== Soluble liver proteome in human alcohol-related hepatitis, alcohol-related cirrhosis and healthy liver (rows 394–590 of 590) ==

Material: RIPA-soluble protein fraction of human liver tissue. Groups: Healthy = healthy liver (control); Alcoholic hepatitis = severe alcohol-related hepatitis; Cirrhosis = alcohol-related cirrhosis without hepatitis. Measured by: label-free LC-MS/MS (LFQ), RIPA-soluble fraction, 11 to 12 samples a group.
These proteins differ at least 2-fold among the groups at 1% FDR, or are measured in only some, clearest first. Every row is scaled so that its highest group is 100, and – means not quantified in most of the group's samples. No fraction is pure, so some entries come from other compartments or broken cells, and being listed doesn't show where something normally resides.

- CBR1, Carbonyl reductase [NADPH] 1 [P16152]	Healthy = 100, Alcoholic hepatitis = 44, Cirrhosis = 70
- GNPNAT1, Glucosamine 6-phosphate N-acetyltransferase [Q96EK6]	Healthy = 100, Alcoholic hepatitis = 35, Cirrhosis = 99
- AKR1C1, Aldo-keto reductase family 1 member C1 [Q04828]	Healthy = 100, Alcoholic hepatitis = 40, Cirrhosis = 59
- BDH1, D-beta-hydroxybutyrate dehydrogenase, mitochondrial [Q02338]	Healthy = 100, Alcoholic hepatitis = 24, Cirrhosis = 67
- STEAP4, Metalloreductase STEAP4 [Q687X5]	Healthy = 37, Alcoholic hepatitis = 87, Cirrhosis = 100
- FGGY, FGGY carbohydrate kinase domain-containing protein [Q96C11]	Healthy = 100, Alcoholic hepatitis = 37, Cirrhosis = 64
- CALD1, Caldesmon [Q05682]	Healthy = 34, Alcoholic hepatitis = 100, Cirrhosis = 67
- MPC2, Mitochondrial pyruvate carrier 2 [O95563]	Healthy = 100, Alcoholic hepatitis = 29, Cirrhosis = 48
- ACAA2, 3-ketoacyl-CoA thiolase, mitochondrial [P42765]	Healthy = 100, Alcoholic hepatitis = 34, Cirrhosis = 67
- HLA-A, HLA class I histocompatibility antigen, A alpha chain [P04439]	Healthy = 45, Alcoholic hepatitis = 100, Cirrhosis = 70
- GOT2, Aspartate aminotransferase, mitochondrial [P00505]	Healthy = 100, Alcoholic hepatitis = 40, Cirrhosis = 49
- ACTN1, Alpha-actinin-1 [P12814]	Healthy = 48, Alcoholic hepatitis = 100, Cirrhosis = 64
- CYP27A1, Sterol 26-hydroxylase, mitochondrial [Q02318]	Healthy = 100, Alcoholic hepatitis = 34, Cirrhosis = 75
- GPT, Alanine aminotransferase 1 [P24298]	Healthy = 100, Alcoholic hepatitis = 40, Cirrhosis = 54
- RAB8B, Ras-related protein Rab-8B [Q92930]	Healthy = 39, Alcoholic hepatitis = 100, Cirrhosis = 62
- HLA-DRB1, HLA class II histocompatibility antigen, DRB1 beta chain [P01911]	Healthy = 33, Alcoholic hepatitis = 100, Cirrhosis = 47
- HLA-DPB1, HLA class II histocompatibility antigen, DP beta 1 chain [P04440]	Healthy = 36, Alcoholic hepatitis = 100, Cirrhosis = 44
- EPX, Eosinophil peroxidase [P11678]	Healthy = –, Alcoholic hepatitis = 100, Cirrhosis = 24
- HNRNPAB, Heterogeneous nuclear ribonucleoprotein A/B [Q99729]	Healthy = 75, Alcoholic hepatitis = 21, Cirrhosis = 100
- MAT1A, S-adenosylmethionine synthase isoform type-1 [Q00266]	Healthy = 100, Alcoholic hepatitis = 42, Cirrhosis = 82
- ATP5PO, ATP synthase peripheral stalk subunit OSCP, mitochondrial [P48047]	Healthy = 100, Alcoholic hepatitis = 38, Cirrhosis = 66
- PECR, Peroxisomal trans-2-enoyl-CoA reductase [Q9BY49]	Healthy = 100, Alcoholic hepatitis = 33, Cirrhosis = 57
- ACOT1, Acyl-coenzyme A thioesterase 1 [Q86TX2]	Healthy = 100, Alcoholic hepatitis = 30, Cirrhosis = 59
- FASN, Fatty acid synthase [P49327]	Healthy = 100, Alcoholic hepatitis = 30, Cirrhosis = 55
- F2, Prothrombin [P00734]	Healthy = 100, Alcoholic hepatitis = 33, Cirrhosis = 65
- NUDT5, ADP-sugar pyrophosphatase [Q9UKK9]	Healthy = 100, Alcoholic hepatitis = 50, Cirrhosis = 58
- SERPINC1, Antithrombin-III [P01008]	Healthy = 100, Alcoholic hepatitis = 40, Cirrhosis = 66
- CTH, Cystathionine gamma-lyase [P32929]	Healthy = 100, Alcoholic hepatitis = 43, Cirrhosis = 73
- PLSCR1, Phospholipid scramblase 1 [O15162]	Healthy = 34, Alcoholic hepatitis = 100, Cirrhosis = 49
- TLN1, Talin-1 [Q9Y490]	Healthy = 49, Alcoholic hepatitis = 100, Cirrhosis = 94
- ENTPD5, Nucleoside diphosphate phosphatase ENTPD5 [O75356]	Healthy = 100, Alcoholic hepatitis = 37, Cirrhosis = 57
- SUN2, SUN domain-containing protein 2 [Q9UH99]	Healthy = 41, Alcoholic hepatitis = 100, Cirrhosis = 86
- LONP1, Lon protease homolog, mitochondrial [P36776]	Healthy = 100, Alcoholic hepatitis = 40, Cirrhosis = 83
- CORO1C, Coronin-1C [Q9ULV4]	Healthy = 45, Alcoholic hepatitis = 100, Cirrhosis = 56
- ACTG1/ACTB, Actin, cytoplasmic 2 [P63261]	Healthy = 49, Alcoholic hepatitis = 100, Cirrhosis = 76
- HBA1, Hemoglobin subunit alpha [P69905]	Healthy = 100, Alcoholic hepatitis = 29, Cirrhosis = 46
- SLC38A3, Sodium-coupled neutral amino acid transporter 3 [Q99624]	Healthy = 75, Alcoholic hepatitis = 29, Cirrhosis = 100
- LGMN, Legumain [Q99538]	Healthy = 42, Alcoholic hepatitis = 100, Cirrhosis = 57
- MSRA, Mitochondrial peptide methionine sulfoxide reductase [Q9UJ68]	Healthy = 100, Alcoholic hepatitis = 45, Cirrhosis = 62
- SLC25A22, Mitochondrial glutamate carrier 1 [Q9H936]	Healthy = 100, Alcoholic hepatitis = 39, Cirrhosis = 64
- LGALS1, Galectin-1 [P09382]	Healthy = 38, Alcoholic hepatitis = 100, Cirrhosis = 56
- VAT1, Synaptic vesicle membrane protein VAT-1 homolog [Q99536]	Healthy = 45, Alcoholic hepatitis = 100, Cirrhosis = 62
- ECHDC1, Ethylmalonyl-CoA decarboxylase [Q9NTX5]	Healthy = 100, Alcoholic hepatitis = 36, Cirrhosis = 57
- PRXL2A, Peroxiredoxin-like 2A [Q9BRX8]	Healthy = 100, Alcoholic hepatitis = 41, Cirrhosis = 48
- GLIPR2, Golgi-associated plant pathogenesis-related protein 1 [Q9H4G4]	Healthy = 32, Alcoholic hepatitis = 100, Cirrhosis = 93
- ITGB1, Integrin beta-1 [P05556]	Healthy = 49, Alcoholic hepatitis = 100, Cirrhosis = 90
- MAPK1, Mitogen-activated protein kinase 1 [P28482]	Healthy = 45, Alcoholic hepatitis = 100, Cirrhosis = 95
- GNB1, Guanine nucleotide-binding protein G(I)/G(S)/G(T) subunit beta-1 [P62873]	Healthy = 48, Alcoholic hepatitis = 100, Cirrhosis = 77
- CTSZ, Cathepsin Z [Q9UBR2]	Healthy = 58, Alcoholic hepatitis = 100, Cirrhosis = 40
- MVD, Diphosphomevalonate decarboxylase [P53602]	Healthy = 100, Alcoholic hepatitis = 34, Cirrhosis = 47
- MYL9, Myosin regulatory light polypeptide 9 [P24844]	Healthy = 41, Alcoholic hepatitis = 100, Cirrhosis = 69
- AFMID, Kynurenine formamidase [Q63HM1]	Healthy = 100, Alcoholic hepatitis = 42, Cirrhosis = 59
- COMT, Catechol O-methyltransferase [P21964]	Healthy = 100, Alcoholic hepatitis = 40, Cirrhosis = 59
- ITPR2, Inositol 1,4,5-trisphosphate-gated calcium channel ITPR2 [Q14571]	Healthy = 100, Alcoholic hepatitis = 33, Cirrhosis = 32
- PLPBP, Pyridoxal phosphate homeostasis protein [O94903]	Healthy = 89, Alcoholic hepatitis = 46, Cirrhosis = 100
- HLA-H, Putative HLA class I histocompatibility antigen, alpha chain H [P01893]	Healthy = 41, Alcoholic hepatitis = 100, Cirrhosis = 64
- PLVAP, Plasmalemma vesicle-associated protein [Q9BX97]	Healthy = 29, Alcoholic hepatitis = 75, Cirrhosis = 100
- SARDH, Sarcosine dehydrogenase, mitochondrial [Q9UL12]	Healthy = 100, Alcoholic hepatitis = 27, Cirrhosis = 61
- MT-ATP6, ATP synthase F(0) complex subunit a [P00846]	Healthy = 100, Alcoholic hepatitis = 31, Cirrhosis = 61
- GNB4, Guanine nucleotide-binding protein subunit beta-4 [Q9HAV0]	Healthy = 50, Alcoholic hepatitis = 100, Cirrhosis = 79
- RPS27A, Ubiquitin-ribosomal protein eS31 fusion protein [P62979]	Healthy = 48, Alcoholic hepatitis = 100, Cirrhosis = 64
- TNS1, Tensin-1 [Q9HBL0]	Healthy = 38, Alcoholic hepatitis = 72, Cirrhosis = 100
- PPP2CA, Serine/threonine-protein phosphatase 2A catalytic subunit alpha isoform [P67775]	Healthy = 60, Alcoholic hepatitis = 100, Cirrhosis = 48
- GAA, Lysosomal alpha-glucosidase [P10253]	Healthy = 47, Alcoholic hepatitis = 100, Cirrhosis = 43
- ECI2, Enoyl-CoA delta isomerase 2 [O75521]	Healthy = 100, Alcoholic hepatitis = 44, Cirrhosis = 77
- ILK, Scaffold protein ILK [Q13418]	Healthy = 39, Alcoholic hepatitis = 74, Cirrhosis = 100
- BPHL, Serine hydrolase BPHL [Q86WA6]	Healthy = 100, Alcoholic hepatitis = 43, Cirrhosis = 74
- MYLK, Myosin light chain kinase, smooth muscle [Q15746]	Healthy = 41, Alcoholic hepatitis = 96, Cirrhosis = 100
- A1CF, APOBEC1 complementation factor [Q9NQ94]	Healthy = 100, Alcoholic hepatitis = 42, Cirrhosis = 64
- KIF5B, Kinesin-1 heavy chain [P33176]	Healthy = 43, Alcoholic hepatitis = 100, Cirrhosis = 98
- UGT2B15, UDP-glucuronosyltransferase 2B15 [P54855]	Healthy = 100, Alcoholic hepatitis = 31, Cirrhosis = 71
- SH3BGRL, Adapter SH3BGRL [O75368]	Healthy = 42, Alcoholic hepatitis = 98, Cirrhosis = 100
- TJP1, Tight junction protein 1 [Q07157]	Healthy = 45, Alcoholic hepatitis = 100, Cirrhosis = 69
- GPT2, Alanine aminotransferase 2 [Q8TD30]	Healthy = 100, Alcoholic hepatitis = 44, Cirrhosis = 43
- LDHB, L-lactate dehydrogenase B chain [P07195]	Healthy = 37, Alcoholic hepatitis = 98, Cirrhosis = 100
- RTN4, Reticulon-4 [Q9NQC3]	Healthy = 100, Alcoholic hepatitis = 45, Cirrhosis = 56
- PTGR1, Prostaglandin reductase 1 [Q14914]	Healthy = 100, Alcoholic hepatitis = 49, Cirrhosis = 76
- GALNT2, Polypeptide N-acetylgalactosaminyltransferase 2 [Q10471]	Healthy = 49, Alcoholic hepatitis = 100, Cirrhosis = 36
- MTARC2, Mitochondrial amidoxime reducing component 2 [Q969Z3]	Healthy = 100, Alcoholic hepatitis = 39, Cirrhosis = 61
- DYNC1H1, Cytoplasmic dynein 1 heavy chain 1 [Q14204]	Healthy = 44, Alcoholic hepatitis = 86, Cirrhosis = 100
- GMDS, GDP-mannose 4,6 dehydratase [O60547]	Healthy = 43, Alcoholic hepatitis = 89, Cirrhosis = 100
- ITIH1, Inter-alpha-trypsin inhibitor heavy chain H1 [P19827]	Healthy = 100, Alcoholic hepatitis = 48, Cirrhosis = 41
- NNMT, Nicotinamide N-methyltransferase [P40261]	Healthy = 34, Alcoholic hepatitis = 100, Cirrhosis = 60
- ACTC1/ACTA2, Actin, alpha cardiac muscle 1 [P68032]	Healthy = 48, Alcoholic hepatitis = 100, Cirrhosis = 80
- PRPS1, Ribose-phosphate pyrophosphokinase 1 [P60891]	Healthy = 100, Alcoholic hepatitis = 42, Cirrhosis = 60
- SUB1, Activated RNA polymerase II transcriptional coactivator p15 [P53999]	Healthy = 44, Alcoholic hepatitis = 100, Cirrhosis = 56
- TMSB4X, Thymosin beta-4 [P62328]	Healthy = 38, Alcoholic hepatitis = 100, Cirrhosis = 100
- TWF2, Twinfilin-2 [Q6IBS0]	Healthy = 44, Alcoholic hepatitis = 100, Cirrhosis = 82
- TECR, Very-long-chain enoyl-CoA reductase [Q9NZ01]	Healthy = 100, Alcoholic hepatitis = 35, Cirrhosis = 67
- LYZ, Lysozyme C [P61626]	Healthy = 35, Alcoholic hepatitis = 100, Cirrhosis = 32
- APOB, Apolipoprotein B-100 [P04114]	Healthy = 100, Alcoholic hepatitis = 38, Cirrhosis = 50
- TGM2, Protein-glutamine gamma-glutamyltransferase 2 [P21980]	Healthy = 32, Alcoholic hepatitis = 100, Cirrhosis = 45
- TIMM8B, Mitochondrial import inner membrane translocase subunit Tim8 B [Q9Y5J9]	Healthy = 100, Alcoholic hepatitis = 50, Cirrhosis = 46
- SPRYD4, SPRY domain-containing protein 4 [Q8WW59]	Healthy = 100, Alcoholic hepatitis = 44, Cirrhosis = 74
- PRDX6, Peroxiredoxin-6 [P30041]	Healthy = 100, Alcoholic hepatitis = 49, Cirrhosis = 64
- ALDH6A1, Methylmalonate-semialdehyde/malonate-semialdehyde dehydrogenase [acylating], mitochondrial [Q02252]	Healthy = 100, Alcoholic hepatitis = 41, Cirrhosis = 60
- CLIC1, Chloride intracellular channel protein 1 [O00299]	Healthy = 47, Alcoholic hepatitis = 100, Cirrhosis = 68
- AKR1C2, Aldo-keto reductase family 1 member C2 [P52895]	Healthy = 100, Alcoholic hepatitis = 45, Cirrhosis = 56
- ABCB11, Bile salt export pump [O95342]	Healthy = 100, Alcoholic hepatitis = 49, Cirrhosis = 79
- SUCLG2, Succinate--CoA ligase [GDP-forming] subunit beta, mitochondrial [Q96I99]	Healthy = 100, Alcoholic hepatitis = 39, Cirrhosis = 51
- ARG1, Arginase-1 [P05089]	Healthy = 100, Alcoholic hepatitis = 49, Cirrhosis = 79
- LGALS3BP, Galectin-3-binding protein [Q08380]	Healthy = 49, Alcoholic hepatitis = 100, Cirrhosis = 65
- DLAT, Dihydrolipoyllysine-residue acetyltransferase component of pyruvate dehydrogenase complex, mitochondrial [P10515]	Healthy = 65, Alcoholic hepatitis = 100, Cirrhosis = 50
- F12, Coagulation factor XII [P00748]	Healthy = 100, Alcoholic hepatitis = 41, Cirrhosis = 35
- HLA-C, HLA class I histocompatibility antigen, C alpha chain [P10321]	Healthy = 48, Alcoholic hepatitis = 100, Cirrhosis = 63
- MT-ATP8, ATP synthase F(0) complex subunit 8 [P03928]	Healthy = 100, Alcoholic hepatitis = 43, Cirrhosis = 60
- LTBP1, Latent-transforming growth factor beta-binding protein 1 [Q14766]	Healthy = –, Alcoholic hepatitis = 100, Cirrhosis = 34
- SLCO1B1, Solute carrier organic anion transporter family member 1B1 [Q9Y6L6]	Healthy = 89, Alcoholic hepatitis = 38, Cirrhosis = 100
- ADH5, Alcohol dehydrogenase class-3 [P11766]	Healthy = 100, Alcoholic hepatitis = 50, Cirrhosis = 63
- TMEM43, Transmembrane protein 43 [Q9BTV4]	Healthy = 47, Alcoholic hepatitis = 100, Cirrhosis = 100
- PTTG1IP, Pituitary tumor-transforming gene 1 protein-interacting protein [P53801]	Healthy = –, Alcoholic hepatitis = 100, Cirrhosis = 36
- EFEMP1, EGF-containing fibulin-like extracellular matrix protein 1 [Q12805]	Healthy = –, Alcoholic hepatitis = 100, Cirrhosis = 40
- BCKDHB, 2-oxoisovalerate dehydrogenase subunit beta, mitochondrial [P21953]	Healthy = 100, Alcoholic hepatitis = 45, Cirrhosis = 80
- ETFDH, Electron transfer flavoprotein-ubiquinone oxidoreductase, mitochondrial [Q16134]	Healthy = 100, Alcoholic hepatitis = 45, Cirrhosis = 67
- SAMHD1, Deoxynucleoside triphosphate triphosphohydrolase SAMHD1 [Q9Y3Z3]	Healthy = 45, Alcoholic hepatitis = 94, Cirrhosis = 100
- GLB1, Beta-galactosidase [P16278]	Healthy = 53, Alcoholic hepatitis = 100, Cirrhosis = 42
- XYLB, Xylulose kinase [O75191]	Healthy = 100, Alcoholic hepatitis = 45, Cirrhosis = 59
- YWHAH, 14-3-3 protein eta [Q04917]	Healthy = 49, Alcoholic hepatitis = 100, Cirrhosis = 95
- MYL12A/MYL12B, Myosin regulatory light chain 12A [P19105]	Healthy = 43, Alcoholic hepatitis = 100, Cirrhosis = 60
- AHCY, Adenosylhomocysteinase [P23526]	Healthy = 100, Alcoholic hepatitis = 50, Cirrhosis = 69
- RRAS, Ras-related protein R-Ras [P10301]	Healthy = 42, Alcoholic hepatitis = 94, Cirrhosis = 100
- PSME2, Proteasome activator complex subunit 2 [Q9UL46]	Healthy = 94, Alcoholic hepatitis = 48, Cirrhosis = 100
- ENO2, Gamma-enolase [P09104]	Healthy = 100, Alcoholic hepatitis = 55, Cirrhosis = 43
- FH, Fumarate hydratase, mitochondrial [P07954]	Healthy = 100, Alcoholic hepatitis = 44, Cirrhosis = 70
- SLC38A4, Sodium-coupled neutral amino acid transporter 4 [Q969I6]	Healthy = 100, Alcoholic hepatitis = 43, Cirrhosis = 81
- ATP6V1G1, V-type proton ATPase subunit G 1 [O75348]	Healthy = 46, Alcoholic hepatitis = 100, Cirrhosis = 40
- GPD2, Glycerol-3-phosphate dehydrogenase, mitochondrial [P43304]	Healthy = –, Alcoholic hepatitis = 100, Cirrhosis = 42
- C11orf54, Ester hydrolase C11orf54 [Q9H0W9]	Healthy = 100, Alcoholic hepatitis = 45, Cirrhosis = 72
- GGT1/GGT3P/GGT2P, Glutathione hydrolase 1 proenzyme [P19440]	Healthy = 43, Alcoholic hepatitis = 100, Cirrhosis = 65
- HIBCH, 3-hydroxyisobutyryl-CoA hydrolase, mitochondrial [Q6NVY1]	Healthy = 100, Alcoholic hepatitis = 43, Cirrhosis = 83
- SFXN1, Sideroflexin-1 [Q9H9B4]	Healthy = 100, Alcoholic hepatitis = 44, Cirrhosis = 55
- FBLN2, Fibulin-2 [P98095]	Healthy = –, Alcoholic hepatitis = 100, Cirrhosis = 40
- CRYL1, Lambda-crystallin homolog [Q9Y2S2]	Healthy = 100, Alcoholic hepatitis = 49, Cirrhosis = 57
- MYO1C, Unconventional myosin-Ic [O00159]	Healthy = 46, Alcoholic hepatitis = 74, Cirrhosis = 100
- HNRNPH3, Heterogeneous nuclear ribonucleoprotein H3 [P31942]	Healthy = 49, Alcoholic hepatitis = 100, Cirrhosis = 88
- GBP2, Guanylate-binding protein 2 [P32456]	Healthy = 39, Alcoholic hepatitis = 100, Cirrhosis = 57
- FOLR2, Folate receptor beta [P14207]	Healthy = 45, Alcoholic hepatitis = 100, Cirrhosis = 57
- OPLAH, 5-oxoprolinase [O14841]	Healthy = 100, Alcoholic hepatitis = 47, Cirrhosis = 65
- CTSB, Cathepsin B [P07858]	Healthy = 47, Alcoholic hepatitis = 100, Cirrhosis = 51
- BASP1, Brain acid soluble protein 1 [P80723]	Healthy = 43, Alcoholic hepatitis = 100, Cirrhosis = 73
- EEA1, Early endosome antigen 1 [Q15075]	Healthy = 48, Alcoholic hepatitis = 100, Cirrhosis = 61
- DPP7, Dipeptidyl peptidase 2 [Q9UHL4]	Healthy = 43, Alcoholic hepatitis = 100, Cirrhosis = 59
- CFI, Complement factor I [P05156]	Healthy = 100, Alcoholic hepatitis = 43, Cirrhosis = 46
- SEPSECS, O-phosphoseryl-tRNA(Sec) selenium transferase [Q9HD40]	Healthy = 100, Alcoholic hepatitis = 44, Cirrhosis = 65
- NIPSNAP1, Protein NipSnap homolog 1 [Q9BPW8]	Healthy = 100, Alcoholic hepatitis = 45, Cirrhosis = 55
- COTL1, Coactosin-like protein [Q14019]	Healthy = 39, Alcoholic hepatitis = 100, Cirrhosis = 57
- PSMB10, Proteasome subunit beta type-10 [P40306]	Healthy = 45, Alcoholic hepatitis = 100, Cirrhosis = 76
- CD81, CD81 antigen [P60033]	Healthy = 49, Alcoholic hepatitis = 100, Cirrhosis = 72
- CA1, Carbonic anhydrase 1 [P00915]	Healthy = 100, Alcoholic hepatitis = 37, Cirrhosis = 49
- SERPINH1, Serpin H1 [P50454]	Healthy = 41, Alcoholic hepatitis = 100, Cirrhosis = 62
- IVD, Isovaleryl-CoA dehydrogenase, mitochondrial [P26440]	Healthy = 100, Alcoholic hepatitis = 49, Cirrhosis = 85
- ASGR2, Asialoglycoprotein receptor 2 [P07307]	Healthy = 100, Alcoholic hepatitis = 47, Cirrhosis = 57
- PRODH2, Hydroxyproline dehydrogenase [Q9UF12]	Healthy = 100, Alcoholic hepatitis = 43, Cirrhosis = 80
- FABP3, Fatty acid-binding protein, heart [P05413]	Healthy = 55, Alcoholic hepatitis = 100, Cirrhosis = 41
- MAOB, Amine oxidase [flavin-containing] B [P27338]	Healthy = 100, Alcoholic hepatitis = 49, Cirrhosis = 67
- PRKAG1, 5'-AMP-activated protein kinase subunit gamma-1 [P54619]	Healthy = 100, Alcoholic hepatitis = 47, Cirrhosis = 78
- UAP1, UDP-N-acetylhexosamine pyrophosphorylase [Q16222]	Healthy = 97, Alcoholic hepatitis = 45, Cirrhosis = 100
- NARS1, Asparagine--tRNA ligase, cytoplasmic [O43776]	Healthy = 44, Alcoholic hepatitis = 100, Cirrhosis = 68
- DHCR7, 7-dehydrocholesterol reductase [Q9UBM7]	Healthy = 100, Alcoholic hepatitis = 42, Cirrhosis = 86
- GALM, Galactose mutarotase [Q96C23]	Healthy = 100, Alcoholic hepatitis = 49, Cirrhosis = 82
- KMO, Kynurenine 3-monooxygenase [O15229]	Healthy = 100, Alcoholic hepatitis = 50, Cirrhosis = 79
- ACAD11, Acyl-CoA dehydrogenase family member 11 [Q709F0]	Healthy = 100, Alcoholic hepatitis = 41, Cirrhosis = 77
- SFXN3, Sideroflexin-3 [Q9BWM7]	Healthy = 43, Alcoholic hepatitis = 100, Cirrhosis = 64
- PLBD2, Putative phospholipase B-like 2 [Q8NHP8]	Healthy = –, Alcoholic hepatitis = 100, Cirrhosis = 43
- KYNU, Kynureninase [Q16719]	Healthy = 100, Alcoholic hepatitis = 46, Cirrhosis = 91
- MTARC1, Mitochondrial amidoxime-reducing component 1 [Q5VT66]	Healthy = 100, Alcoholic hepatitis = 41, Cirrhosis = 60
- SLC25A18, Mitochondrial glutamate carrier 2 [Q9H1K4]	Healthy = 100, Alcoholic hepatitis = 50, Cirrhosis = 64
- CSRP1, Cysteine and glycine-rich protein 1 [P21291]	Healthy = 46, Alcoholic hepatitis = 64, Cirrhosis = 100
- SLC25A1, Tricarboxylate transport protein, mitochondrial [P53007]	Healthy = 100, Alcoholic hepatitis = 45, Cirrhosis = 45
- SRI, Sorcin [P30626]	Healthy = 50, Alcoholic hepatitis = 100, Cirrhosis = 92
- ITGB5, Integrin beta-5 [P18084]	Healthy = –, Alcoholic hepatitis = 100, Cirrhosis = 46
- AGXT, Alanine--glyoxylate aminotransferase [P21549]	Healthy = 100, Alcoholic hepatitis = 45, Cirrhosis = 91
- HSD17B8, (3R)-3-hydroxyacyl-CoA dehydrogenase [Q92506]	Healthy = 100, Alcoholic hepatitis = 44, Cirrhosis = 58
- NPTN, Neuroplastin [Q9Y639]	Healthy = 49, Alcoholic hepatitis = 100, Cirrhosis = 72
- NDUFA4, Cytochrome c oxidase subunit NDUFA4 [O00483]	Healthy = 100, Alcoholic hepatitis = 46, Cirrhosis = 59
- CASK, Peripheral plasma membrane protein CASK [O14936]	Healthy = 47, Alcoholic hepatitis = 100, Cirrhosis = 52
- AMACR, Alpha-methylacyl-CoA racemase [Q9UHK6]	Healthy = 100, Alcoholic hepatitis = 44, Cirrhosis = 61
- PDIA5, Protein disulfide-isomerase A5 [Q14554]	Healthy = 100, Alcoholic hepatitis = 46, Cirrhosis = 78
- SLC30A7, Zinc transporter 7 [Q8NEW0]	Healthy = 47, Alcoholic hepatitis = 100, Cirrhosis = –
- CES2, Cocaine esterase [O00748]	Healthy = 100, Alcoholic hepatitis = 49, Cirrhosis = 74
- TNS3, Tensin-3 [Q68CZ2]	Healthy = 45, Alcoholic hepatitis = 87, Cirrhosis = 100
- PRDX3, Thioredoxin-dependent peroxide reductase, mitochondrial [P30048]	Healthy = 100, Alcoholic hepatitis = 48, Cirrhosis = 58
- PACSIN2, Protein kinase C and casein kinase substrate in neurons protein 2 [Q9UNF0]	Healthy = 50, Alcoholic hepatitis = 100, Cirrhosis = 72
- FLII, Protein flightless-1 homolog [Q13045]	Healthy = 48, Alcoholic hepatitis = 100, Cirrhosis = 52
- HINT1, Adenosine 5'-monophosphoramidase HINT1 [P49773]	Healthy = 100, Alcoholic hepatitis = 45, Cirrhosis = 90
- NDUFA6, NADH dehydrogenase [ubiquinone] 1 alpha subcomplex subunit 6 [P56556]	Healthy = 100, Alcoholic hepatitis = 49, Cirrhosis = 61
- ITIH2, Inter-alpha-trypsin inhibitor heavy chain H2 [P19823]	Healthy = 100, Alcoholic hepatitis = 67, Cirrhosis = 48
- PRKAA1, 5'-AMP-activated protein kinase catalytic subunit alpha-1 [Q13131]	Healthy = 100, Alcoholic hepatitis = 49, Cirrhosis = 69
- HPR, Haptoglobin-related protein [P00739]	Healthy = 100, Alcoholic hepatitis = 48, Cirrhosis = 57
- TAX1BP3, Tax1-binding protein 3 [O14907]	Healthy = –, Alcoholic hepatitis = 100, Cirrhosis = 48
- SQOR, Sulfide:quinone oxidoreductase, mitochondrial [Q9Y6N5]	Healthy = 48, Alcoholic hepatitis = 100, Cirrhosis = 67
- AMDHD1, Probable imidazolonepropionase [Q96NU7]	Healthy = 83, Alcoholic hepatitis = 49, Cirrhosis = 100
- MAOA, Amine oxidase [flavin-containing] A [P21397]	Healthy = 100, Alcoholic hepatitis = 49, Cirrhosis = 62
- LTBP4, Latent-transforming growth factor beta-binding protein 4 [Q8N2S1]	Healthy = –, Alcoholic hepatitis = 100, Cirrhosis = 49
- UBA2, SUMO-activating enzyme subunit 2 [Q9UBT2]	Healthy = 50, Alcoholic hepatitis = 83, Cirrhosis = 100
- HP, Haptoglobin [P00738]	Healthy = 100, Alcoholic hepatitis = 50, Cirrhosis = 54
- ALDH1A3, Retinaldehyde dehydrogenase 3 [P47895]	Healthy = 100, Alcoholic hepatitis = –, Cirrhosis = –